# Proteome of chicken embryonic limb bud micromass cultures across 15 days of chondrogenic differentiation (1 to 216 of 2594)

Limb bud mesenchymal cells from early chicken embryos were dissociated and plated at high density as micromass droplets in serum-containing medium. In this setting they condense and differentiate spontaneously into cartilage-forming chondrocytes. Whole-cell lysates were taken on culture days 1, 3, 6, 10 and 15 to follow the proteome as progenitors become matrix-producing chondrocytes.

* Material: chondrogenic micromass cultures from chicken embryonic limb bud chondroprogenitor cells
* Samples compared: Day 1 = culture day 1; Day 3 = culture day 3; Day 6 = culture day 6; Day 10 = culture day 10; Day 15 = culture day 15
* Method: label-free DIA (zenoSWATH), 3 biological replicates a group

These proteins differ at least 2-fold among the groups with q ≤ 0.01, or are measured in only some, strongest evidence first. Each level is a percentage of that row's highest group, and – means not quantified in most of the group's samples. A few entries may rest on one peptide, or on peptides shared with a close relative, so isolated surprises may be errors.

| gene | description | Day 1 | Day 3 | Day 6 | Day 10 | Day 15 |
| --- | --- | --- | --- | --- | --- | --- |
| akr | Aldo-keto reductase | 1 | 16 | 29 | 46 | 100 |
| SCIN | Adseverin | 2 | 11 | 43 | 80 | 100 |
| Hsp25 | Heat shock protein 25 | 100 | 7 | 2 | 73 | 100 |
| TXNRD1 | Thioredoxin-disulfide reductase | 3 | 3 | 4 | 49 | 100 |
| SQSTM1 | Uncharacterized protein | 5 | 2 | 6 | 75 | 100 |
| FABP | Heart fatty acid binding protein | 4 | 28 | 44 | 75 | 100 |
| BHMT2 | Hcy-binding domain-containing protein | 32 | 100 | 22 | 16 | 2 |
| CRABP2 | Cellular retinoic acid-binding protein 2 | 100 | 74 | 42 | 12 | 3 |
| LDHA | L-lactate dehydrogenase | 3 | 12 | 25 | 47 | 100 |
| ISYNA1 | Inositol-3-phosphate synthase | 32 | 100 | 53 | 25 | 5 |
| F13A1 | TGc domain-containing protein | – | 3 | 7 | 70 | 100 |
| AKR1E2 | Aldo_ket_red domain-containing protein | 5 | 23 | 37 | 53 | 100 |
| FAP | Dipeptidyl peptidase 4 | 5 | 16 | 55 | 59 | 100 |
| COL10A1 | C1q domain-containing protein | 4 | 26 | 68 | 100 | 94 |
| MYH15 | Uncharacterized protein | 14 | 100 | 34 | 38 | 5 |
| LOC107050717 | Uncharacterized protein | 100 | 3 | 3 | 9 | 15 |
| ENPP6 | Choline-specific glycerophosphodiester phosphodiesterase | 5 | 21 | 49 | 100 | 47 |
| MYH1D | Fast myosin heavy chain HCII | 16 | 100 | 25 | 31 | 3 |
| GLB1 | Beta-galactosidase | 7 | 17 | 38 | 46 | 100 |
| CTSA | Carboxypeptidase | 7 | 16 | 36 | 41 | 100 |
| PDLIM5 | Uncharacterized protein | 8 | 24 | 52 | 71 | 100 |
| TGM2 | TGc domain-containing protein | 5 | 26 | 71 | 88 | 100 |
| MCM5 | DNA helicase | 100 | 44 | 16 | 8 | 4 |
| PSPH | O-phosphoserine phosphohydrolase | 2 | 6 | 16 | 38 | 100 |
| PAPSS2 | 3'-phosphoadenosine-5'-phosphosulfate synthase | 6 | 18 | 24 | 100 | 67 |
| MCM3 | DNA helicase | 100 | 61 | 18 | 10 | 6 |
| MCM2 | DNA replication licensing factor MCM2 | 100 | 48 | 19 | 12 | 7 |
| PDXK | Pyridoxal kinase | 8 | 24 | 64 | 65 | 100 |
| P4HA2 | Procollagen-proline 4-dioxygenase | 6 | 17 | 24 | 57 | 100 |
| MYLK | Myosin light chain kinase, smooth muscle | 7 | 25 | 100 | 56 | 68 |
| RCJMB04_14f6 | HABP4_PAI-RBP1 domain-containing protein | 100 | 18 | 6 | 18 | 21 |
| Q7LZ78 | Calcimedin, 32K | 9 | 20 | 42 | 59 | 100 |
| ANXA2 | Annexin | 7 | 9 | 22 | 56 | 100 |
| COL6A3 | Collagen alpha-3(VI) chain | 8 | 19 | 59 | 100 | 93 |
| CAPN2 | Calcium-activated neutral proteinase 2 | 8 | 18 | 37 | 67 | 100 |
| CD63 | Tetraspanin | 8 | 13 | 39 | 64 | 100 |
| RBMXL1 | RRM domain-containing protein | 100 | 8 | 7 | 7 | 6 |
| TNFRSF21 | Uncharacterized protein | 5 | 9 | 25 | 100 | 93 |
| ALDH1A2 | Retinal dehydrogenase 2 | 100 | 63 | 40 | 11 | 6 |
| COL8A2 | C1q domain-containing protein | 6 | 33 | 68 | 100 | 71 |
| MYO1C | Unconventional myosin-Ic | 10 | 17 | 37 | 63 | 100 |
| TIMP2 | Metalloproteinase inhibitor 2 | – | 4 | 23 | 86 | 100 |
| bFGF | Fibroblast growth factor | 4 | 18 | 74 | 94 | 100 |
| COL6A1 | Collagen alpha-1(VI) chain | 8 | 16 | 46 | 100 | 74 |
| N101 | Fast myosin heavy chain HCII | 11 | 100 | 30 | 33 | 5 |
| SLC16A3 | Monocarboxylate transporter 4 | 5 | 13 | 24 | 71 | 100 |
| GRPEL1 | GrpE protein homolog | 100 | 5 | 3 | 10 | 20 |
| HNRNPH2 | Uncharacterized protein | 100 | 3 | 3 | 4 | 3 |
| P4HA1 | Procollagen-proline 4-dioxygenase | 8 | 21 | 30 | 88 | 100 |
| SERPINB2 | SERPIN domain-containing protein | – | 4 | 8 | 66 | 100 |
| ACTBL2 | Uncharacterized protein | 100 | 4 | 9 | 9 | 8 |
| SERPINE2 | SERPIN domain-containing protein | 8 | 23 | 43 | 100 | 47 |
| ME1 | Malic enzyme | 9 | 21 | 45 | 54 | 100 |
| LOC396224 | IF rod domain-containing protein | 13 | 27 | 49 | 79 | 100 |
| NMRAL1 | NmrA-like family domain-containing protein 1 | 10 | 24 | 30 | 60 | 100 |
| MYH1D | Uncharacterized protein | 17 | 100 | 25 | 28 | 4 |
| TFRC | Transferrin receptor protein 1 | 100 | 52 | 9 | 48 | 71 |
| HEXA | Beta-N-acetylhexosaminidase | 11 | 30 | 52 | 57 | 100 |
| COL9A1 | Collagen alpha-1(IX) chain | 7 | 5 | 11 | 100 | 73 |
| GALC | Galactocerebrosidase | 6 | 13 | 32 | 56 | 100 |
| TPP1 | Tripeptidyl aminopeptidase | 11 | 22 | 37 | 43 | 100 |
| LOC100859645 | Glutathione transferase | 11 | 31 | 40 | 61 | 100 |
| A0A1D5P8E9 | Uncharacterized protein | 11 | 27 | 40 | 50 | 100 |
| STMN1 | Stathmin | 100 | 45 | 18 | 12 | 7 |
| BCAT1 | Branched-chain-amino-acid aminotransferase | 11 | 26 | 43 | 68 | 100 |
| CTSB | Cathepsin B | 12 | 28 | 50 | 48 | 100 |
| CNN2 | Calponin | 100 | 17 | 8 | 35 | 54 |
| PLOD2 | Procollagen-lysine 5-dioxygenase | 9 | 26 | 39 | 68 | 100 |
| ARSB | Sulfatase domain-containing protein | 12 | 30 | 66 | 61 | 100 |
| IL-18 | Interleukin-18 | 5 | 32 | 61 | 81 | 100 |
| PSME3 | Proteasome activator complex subunit 3 | 100 | 14 | 16 | 13 | 9 |
| TUBA4A | Tubulin alpha chain | 100 | 12 | 8 | 11 | 4 |
| CASQ2 | Calsequestrin | 8 | 65 | 71 | 100 | 52 |
| HEXB | Beta-hexosaminidase | 13 | 21 | 41 | 45 | 100 |
| MYL12A | Uncharacterized protein | 100 | 13 | 5 | 24 | 42 |
| ARSH | Arylsulfatase | 10 | 34 | 55 | 100 | 60 |
| FAU | 40S ribosomal protein S30 | 100 | 67 | 10 | 57 | 49 |
| LOC100859737 | Tubulin alpha chain | 100 | 11 | 10 | 9 | 6 |
| LOC395611 | Glutathione transferase | 9 | 23 | 36 | 52 | 100 |
| PGM1 | Uncharacterized protein | 11 | 42 | 80 | 92 | 100 |
| NOV | Uncharacterized protein | 13 | 8 | 55 | 94 | 100 |
| COL2A1 | Collagen alpha-1(II) chain | 6 | 15 | 22 | 93 | 100 |
| CNN1 | Calponin | 100 | 6 | 20 | 17 | 39 |
| YBX3 | CSD domain-containing protein | 75 | 47 | 6 | 77 | 100 |
| EXFABP | Extracellular fatty acid-binding protein | – | 4 | 18 | 100 | 75 |
| FABP4 | Adipocyte-type fatty acid-binding protein | – | 5 | 4 | 36 | 100 |
| GUSB | Uncharacterized protein | 13 | 33 | 57 | 68 | 100 |
| RPS28 | 40S ribosomal protein S28 | 100 | 59 | 9 | 57 | 43 |
| ERO1A | Uncharacterized protein | 14 | 29 | 31 | 58 | 100 |
| CTSC | Cathepsin C | 13 | 25 | 50 | 58 | 100 |
| THY1 | Thy-1 antigen | 12 | 16 | 42 | 100 | 99 |
| GALNS | Chondroitinsulfatase | 14 | 28 | 50 | 58 | 100 |
| GAAGSD | P-type domain-containing protein | 14 | 29 | 68 | 65 | 100 |
| DDX5 | DEAD box protein 5 | 100 | 33 | 17 | 17 | 9 |
| MCM6 | DNA helicase | 100 | 42 | 12 | 11 | 7 |
| HPRT1 | Hypoxanthine-guanine phosphoribosyltransferase | 13 | 17 | 25 | 50 | 100 |
| NFIB | Nuclear factor 1 | 11 | 63 | 100 | 51 | 36 |
| A0A1D5PME9 | Leucine rich repeat containing 15 | 9 | 21 | 80 | 100 | 67 |
| P4HB | Protein disulfide-isomerase | 15 | 27 | 47 | 69 | 100 |
| COL14A1 | Collagen alpha-1(XIV) chain | 7 | 22 | 100 | 29 | 21 |
| TPD52 | Uncharacterized protein | 20 | 12 | 34 | 49 | 100 |
| EMP2 | Epithelial membrane protein 2 | 9 | 30 | 57 | 65 | 100 |
| CSTB | Cystatin domain-containing protein | 9 | 23 | 48 | 61 | 100 |
| NFIC | Nuclear factor 1 | 12 | 41 | 83 | 77 | 100 |
| ARHGAP21 | Uncharacterized protein | 13 | 5 | 35 | 100 | 26 |
| MATN4 | Uncharacterized protein | 19 | 27 | 13 | 100 | 6 |
| MECOM | Uncharacterized protein | 93 | 100 | 42 | 9 | – |
| NAGA | Alpha-galactosidase | 15 | 40 | 68 | 66 | 100 |
| LAMP2 | Lysosome-associated membrane glycoprotein 2 | 12 | 22 | 40 | 61 | 100 |
| CD151 | Tetraspanin | 11 | 19 | 40 | 100 | 96 |
| MCM4 | DNA helicase | 100 | 50 | 16 | 8 | 7 |
| UGP2 | UTP--glucose-1-phosphate uridylyltransferase | 14 | 21 | 35 | 75 | 100 |
| C5H14orf4 | IRF-2BP1_2 domain-containing protein | 100 | 28 | 35 | 18 | 10 |
| ATP6AP1 | Uncharacterized protein | 14 | 12 | 26 | 61 | 100 |
| PPT1 | Palmitoyl-protein hydrolase 1 | 14 | 32 | 60 | 73 | 100 |
| BDH2 | Uncharacterized protein | 16 | 59 | 78 | 76 | 100 |
| EPDR1 | Uncharacterized protein | 10 | 37 | 74 | 64 | 100 |
| ASAH1 | Ceramidase | 16 | 32 | 65 | 71 | 100 |
| CDK1 | Cyclin-dependent kinase 1 | 100 | 58 | 20 | 17 | 13 |
| BG12 | BG12 | 6 | 13 | 35 | 57 | 100 |
| RLBP1 | Retinaldehyde-binding protein 1 | 10 | 14 | 20 | 100 | 26 |
| RPS19 | Uncharacterized protein | 100 | 29 | 11 | 32 | 26 |
| GSTA3 | Glutathione transferase | 11 | 47 | 54 | 100 | 58 |
| DNMT3A | DNA (cytosine-5-)-methyltransferase | 100 | 98 | 65 | 31 | 16 |
| DDAH1 | Dimethylargininase | 13 | 27 | 27 | 61 | 100 |
| AFABP | Adipocyte-type fatty acid-binding protein | 15 | 29 | 10 | 20 | 100 |
| IDH1 | Isocitrate dehydrogenase | 19 | 45 | 61 | 89 | 100 |
| HSP90AB1 | Heat shock cognate protein HSP 90-beta | 100 | 10 | 20 | 34 | 22 |
| L3HYPDH | Trans-3-hydroxy-L-proline dehydratase | 16 | 67 | 92 | 100 | 76 |
| VDAC1 | Voltage-dependent anion-selective channel protein 1 | 14 | 44 | 64 | 89 | 100 |
| ANXA1 | Annexin | 13 | 15 | 23 | 58 | 100 |
| LOC107050177 | CBFD_NFYB_HMF domain-containing protein | 90 | 85 | 12 | 100 | 77 |
| PLIN2 | Perilipin | 15 | 10 | 12 | 49 | 100 |
| PLSCR1 | Phospholipid scramblase | – | 13 | 13 | 43 | 100 |
| SH3GL1 | Endophilin-A2 | 100 | 12 | 9 | 32 | 25 |
| CAMK2D | Calcium/calmodulin-dependent protein kinase | 18 | 40 | 67 | 77 | 100 |
| MRI1 | Methylthioribose-1-phosphate isomerase | 100 | 21 | 9 | 21 | 27 |
| BSG | Basigin | 15 | 25 | 36 | 61 | 100 |
| GPC4 | Uncharacterized protein | 100 | 32 | 16 | 23 | 14 |
| HMGB2 | High mobility group protein B2 | 100 | 84 | 44 | 21 | 15 |
| MATN1 | Cartilage matrix protein | – | 4 | 6 | 100 | 8 |
| RCJMB04_34k20 | FERM domain-containing protein | 17 | 34 | 54 | 68 | 100 |
| MSN | Moesin | 19 | 34 | 49 | 68 | 100 |
| A0A3Q2U7Q1 | Uncharacterized protein | 100 | 36 | 11 | 25 | 30 |
| MATR3 | Nuclear protein matrin 3 | 100 | 41 | 24 | 23 | 19 |
| SNX8 | PX domain-containing protein | 7 | 13 | 28 | 70 | 100 |
| ACAN | Aggrecan core protein | – | 7 | 10 | 100 | 26 |
| NCAPD2 | Condensin complex subunit 1 | 100 | 54 | 23 | 20 | 12 |
| MYO1D | Uncharacterized protein | 13 | 25 | 56 | 99 | 100 |
| PTGFRN | Uncharacterized protein | 35 | 100 | 92 | 48 | 15 |
| SLC2A14 | MFS domain-containing protein | 8 | 8 | 10 | 46 | 100 |
| CAPG | Macrophage-capping protein | 15 | 19 | 48 | 56 | 100 |
| NHLRC3 | Uncharacterized protein | 15 | 32 | 64 | 59 | 100 |
| PLOD1 | Procollagen-lysine 5-dioxygenase | 16 | 51 | 94 | 100 | 99 |
| ALDH1L2 | 10-formyltetrahydrofolate dehydrogenase | 16 | 25 | 39 | 69 | 100 |
| HNRNPM | Uncharacterized protein | 100 | 32 | 16 | 28 | 23 |
| UQCRB | Cytochrome b-c1 complex subunit 7 | 100 | 9 | 13 | 10 | 10 |
| SH3PXD2A | Uncharacterized protein | 18 | 40 | 100 | 89 | 80 |
| LOC100859737 | Tubulin alpha chain | 100 | 18 | 14 | 15 | 8 |
| A0A1D5PJ54 | Uncharacterized protein | 100 | – | – | 7 | 4 |
| CAMK2A | Calcium/calmodulin-dependent protein kinase | 18 | 35 | 71 | 71 | 100 |
| WIPI1 | Uncharacterized protein | 10 | 71 | 48 | 79 | 100 |
| Q45KQ2 | Aggrecan promoter binding protein | 100 | 8 | – | 3 | 5 |
| I6ZIP5 | Aminopeptidase | 16 | 39 | 100 | 53 | 44 |
| MARCKS | Myristoylated alanine-rich C-kinase substrate | 100 | 21 | 28 | 13 | 14 |
| COX7A2L | Uncharacterized protein | 100 | 8 | 6 | – | – |
| CST3 | Cystatin domain-containing protein | 12 | 20 | 100 | 76 | 86 |
| COL12A1 | Collagen alpha-1(XII) chain | 17 | 45 | 100 | 41 | 48 |
| SEC11C | Signal peptidase complex catalytic subunit SEC11 | 16 | 20 | 32 | 79 | 100 |
| LOC100859645 | Glutathione transferase | 10 | 28 | 40 | 53 | 100 |
| EFHD1 | EF hand-containing protein 1 | 17 | 24 | 21 | 60 | 100 |
| TMEM106B | Uncharacterized protein | 8 | 51 | 100 | 94 | 62 |
| SMC4 | Structural maintenance of chromosomes protein | 100 | 65 | 31 | 18 | 16 |
| VCAN | Versican core protein | 100 | 25 | 19 | 43 | 10 |
| LOC425607 | Uncharacterized protein | 19 | 30 | 57 | 100 | 90 |
| NASP | TPR_REGION domain-containing protein | 100 | 37 | 26 | 17 | 19 |
| HAGH | Hydroxyacylglutathione hydrolase, mitochondrial | 6 | 29 | 42 | 68 | 100 |
| FUBP1 | Uncharacterized protein | 100 | 25 | 18 | 18 | 18 |
| GLT8D2 | Uncharacterized protein | 16 | 13 | 100 | 42 | 35 |
| COL1A1 | Collagen alpha-1(I) chain | 16 | 66 | 100 | 27 | 18 |
| A0A1D5NWV2 | PTB domain-containing protein | 10 | 53 | 81 | 100 | 88 |
| LOC107050990 | Uncharacterized protein | 20 | 40 | 16 | 81 | 100 |
| SCARB2 | Uncharacterized protein | 18 | 37 | 64 | 76 | 100 |
| SMARCE1 | HMG box domain-containing protein | 100 | 38 | 15 | 20 | 20 |
| THBS2 | Thrombospondin-2 | 13 | 26 | 100 | 72 | 43 |
| ATP5B | ATP synthase subunit beta | 100 | 13 | 17 | 23 | 25 |
| SMC2 | Structural maintenance of chromosomes protein | 100 | 79 | 37 | 20 | 18 |
| MCAM | Uncharacterized protein | 71 | 100 | 39 | 36 | 15 |
| CYP51 | Lanosterol 14alpha-demethylase | 100 | 80 | 32 | 28 | 18 |
| LAMP1 | Lysosome-associated membrane glycoprotein 1 | 17 | 28 | 47 | 69 | 100 |
| C1QTNF3 | C1q domain-containing protein | 9 | 16 | 67 | 61 | 100 |
| SFXN3 | Sidoreflexin | 14 | 35 | 59 | 89 | 100 |
| KCTD12 | BTB domain-containing protein | 31 | 67 | 100 | 17 | 16 |
| SRPX | Uncharacterized protein | 7 | 11 | 20 | 100 | 26 |
| IMPA2 | Inositol-1-monophosphatase | 16 | 56 | 71 | 100 | 92 |
| NQO2 | Flavodoxin_2 domain-containing protein | 17 | 45 | 67 | 94 | 100 |
| CHD5 | DNA helicase | 100 | 58 | 33 | 28 | 19 |
| TDRD7 | Tudor domain-containing protein 7 | 18 | 19 | 27 | 78 | 100 |
| FKBP9 | Peptidylprolyl isomerase | 19 | 35 | 59 | 100 | 83 |
| MTA3 | Uncharacterized protein | 100 | 57 | 36 | 26 | 9 |
| SARNP | SAP domain-containing protein | 100 | 19 | 16 | 23 | 30 |
| THBS1 | Uncharacterized protein | 26 | 19 | 56 | 81 | 100 |
| ALDOC | Fructose-bisphosphate aldolase | 20 | 45 | 52 | 63 | 100 |
| PCNP | PEST proteolytic signal-containing nuclear protein | 100 | 11 | 7 | 13 | 12 |
| SF3A3 | Matrin-type domain-containing protein | 100 | 13 | 14 | 16 | 16 |
| GMDS | GDP-D-mannose dehydratase | 19 | 63 | 100 | 77 | 67 |
| TUBB4B | Tubulin beta chain | 100 | 16 | 12 | 20 | 15 |
| APPL1 | Uncharacterized protein | 17 | 40 | 63 | 72 | 100 |
| IMPA1 | Inositol-1-monophosphatase | 23 | 50 | 60 | 89 | 100 |
| MEX3A | RING-type domain-containing protein | 100 | 64 | 36 | 22 | 15 |
| FKBP14 | Peptidylprolyl isomerase | 14 | 37 | 69 | 100 | 82 |
| HNMT | Uncharacterized protein | – | 14 | 39 | 36 | 100 |
| FUBP1 | Uncharacterized protein | 100 | 32 | 15 | 31 | 26 |
| FKBP10 | Peptidylprolyl isomerase | 19 | 44 | 75 | 100 | 93 |
| RPL22L1 | Uncharacterized protein | 100 | 28 | 16 | 16 | 18 |
| IGF2BP1 | Insulin-like growth factor 2 mRNA-binding protein 3 | 100 | 28 | 17 | 19 | 15 |

DNA replication licensing factors MCM2, MCM3 and MCM5 are highest on day 1 and fall steadily, which fits the loss of proliferation as cells differentiate. Markers of maturing and hypertrophic cartilage, including type X collagen, transglutaminase 2, factor XIIIa and prolyl 4-hydroxylase, climb toward days 10 to 15. Skeletal muscle myosin heavy chains peak on day 3, which most likely reflects myogenic cells that are carried over from the limb bud rather than the chondrocytes themselves.